## Fecal metabolite levels in healthy adults, colorectal adenoma and colorectal cancer

Stool was collected from adults diagnosed at colonoscopy with colorectal adenoma, a benign precursor lesion, or with colorectal adenocarcinoma, and from adults without colorectal disease. People with recent antibiotic or probiotic use, bowel infection or earlier treatment were excluded. Extracts were measured by targeted LC-MS/MS in negative ion mode.

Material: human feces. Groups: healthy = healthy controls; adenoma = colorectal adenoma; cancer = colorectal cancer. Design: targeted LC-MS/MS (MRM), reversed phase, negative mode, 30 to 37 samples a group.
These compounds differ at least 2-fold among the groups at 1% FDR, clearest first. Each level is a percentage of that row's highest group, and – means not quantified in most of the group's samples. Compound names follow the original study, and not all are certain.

| Molecule | healthy | adenoma | cancer |
| --- | --- | --- | --- |
| 4-Methylhippuric acid | 100 | <1 | 32 |
| (R)-Equol | 100 | <1 | 29 |
| 23-Nordeoxycholic acid | 100 | <1 | 33 |
| Protoporphyrin IX | 1 | <1 | 100 |
| PG 18:0_16:0 | 100 | 9 | 15 |
| Hyodeoxycholic acid | 5 | 100 | <1 |
| 4-Hydroxyisophthalic acid | 100 | 11 | 34 |
| 9,10-DiHOME | 100 | 17 | 14 |
| Dihydrodaidzein | 100 | 2 | 6 |
| Cyclamic acid | 100 | <1 | 5 |
| 12,13-DiHOME | 100 | 20 | 19 |
| 5-HETrE or 8-HETrE or 15-HETrE | 15 | 100 | 33 |
| 9,10-Dihydroxystearic acid | 100 | 18 | 29 |
| Orsellinic acid or 2-Acetylresorcinol | 100 | 10 | 40 |
| 3-Methoxysalicylic acid | 100 | 11 | 43 |
| Tricarballylic acid | 100 | 16 | 30 |
| Ursocholic acid | 21 | 100 | 10 |
| FA 20:3 | 11 | 100 | 19 |
| Indole-3-lactic acid | 100 | 35 | 72 |
| 2-(4-Hydroxyphenyl)propionic acid | 100 | 4 | 10 |
| 3-(3-Hydroxyphenyl)propanoic acid | 100 | 7 | 14 |
| 2-Aminobenzenesulfonic acid | 100 | 6 | 59 |
| 2,3-Dihydroxybenzoic acid or 2,5-Dihydroxybenzoic acid or 3,5-Dihydroxybenzoic acid | 100 | 18 | 28 |
| 4-Aminobenzenesulfonic acid | 100 | 7 | 54 |
| Caffeic acid | 100 | 10 | 23 |
| FA 22:5 | 16 | 100 | 26 |
| Quinoline-4-carboxylic acid | 100 | 8 | 64 |
| 7-Ketodeoxycholic acid | 15 | 100 | 5 |
| 11-HEDE or 15-HEDE | 24 | 87 | 100 |
| 2-Phenylpropionic acid or Hydrocinnamic acid or 3-Methylphenylacetic acid | 37 | 11 | 100 |
| N-Lactoyl-phenylalanine | 100 | 17 | 25 |
| Indoleacrylic acid | 70 | 22 | 100 |
| MES | 100 | 12 | 28 |
| Octadecanedioic acid | 100 | 15 | 28 |
| Homogentisic acid | 100 | 16 | 15 |
| PS 18:1_20:0 | 100 | 11 | 98 |
| 14-HDHA | 18 | 100 | 67 |
| Purine | 100 | 17 | 26 |
| 15-HETE | 18 | 100 | 77 |
| Lipoxin A4 | 100 | 47 | 40 |
| 9-HETE or 5-HETE | 25 | 63 | 100 |
| PS 16:0_18:1 | 50 | 100 | 19 |
| 2,6-Dihydroxybenzoic acid | 100 | 24 | 30 |
| 3-Hydroxypropionic acid | 100 | 24 | 29 |
| Adipic acid | 100 | 20 | 55 |
| Alanyl-Glutamic acid | 100 | 27 | 49 |
| 2-Oxoglutaric acid | 100 | 24 | 50 |
| Carbamoylaspartic acid | 32 | 17 | 100 |
| Resolvin E1 | 100 | 35 | 44 |
| Threonyl-Tryptophan | 32 | 100 | 24 |
| 15-OxoETE or 12-OxoETE | 26 | 78 | 100 |
| 2-Hydroxystearic acid | 99 | 19 | 100 |
| LNAPE 16:0/N-16:0 | 100 | 48 | 25 |
| LPE O-18:2 | 100 | 26 | 53 |
| Phthalic acid | 100 | 51 | 26 |
| Mevalonate 5-phosphate | 100 | 27 | 49 |
| Glycochenodeoxycholic acid | 52 | 100 | 23 |
| Azelaic acid | 100 | 30 | 61 |
| Glycoursodeoxycholic acid | 50 | 100 | 24 |
| cyclo(Glu-Glu) | 100 | 35 | 68 |
| Sebacic acid | 100 | 29 | 45 |
| Indolepropionic acid | 100 | 25 | 64 |
| 11,12-EET | 27 | 100 | 81 |
| Trp-Glu | 100 | 39 | 31 |
| N-Acetyl-5-aminosalicylic acid | 100 | 30 | 28 |
| Ursodeoxycholic acid | 100 | 61 | 33 |
| FA 32:0 | 100 | 35 | 50 |
| 4-Hydroxycyclohexylcarboxylic acid | 100 | 31 | 34 |
| o-Tyrosine | 42 | 100 | 56 |
| Glucose 1,6-bisphosphate | 100 | 56 | 38 |
| N-Myristoylglycine | 32 | 100 | 49 |
| Gulose or Allose or Talose | 100 | 51 | 36 |
| Methyl beta-D-galactopyranoside | 100 | 33 | 51 |
| Glycocholic acid | 71 | 100 | 42 |
| Dextrin or Isomaltotriose | 100 | 38 | 35 |
| Isodeoxycholic acid | 100 | 91 | 44 |
| Tetranor-12-HETE | 66 | 100 | 49 |
| 3,4-Dihydroxyphenylglycol | 100 | 36 | 75 |
| 3,3-Dimethylglutaric acid | 100 | 38 | 61 |
| LPG 18:3 | 100 | 58 | 40 |
| Erythrulose | 54 | 100 | 39 |
| Mucic acid or Glucaric acid | 100 | 40 | 38 |
| Isocitric acid | 72 | 100 | 45 |

Several diet-derived and microbial products are highest in healthy controls, including the soy isoflavone metabolites equol and dihydrodaidzein and the sweetener cyclamic acid. Protoporphyrin IX rises sharply only in cancer, which fits occult bleeding from tumours. Diet, body weight and other medication were not controlled, so differences in food-derived compounds may reflect lifestyle as much as disease.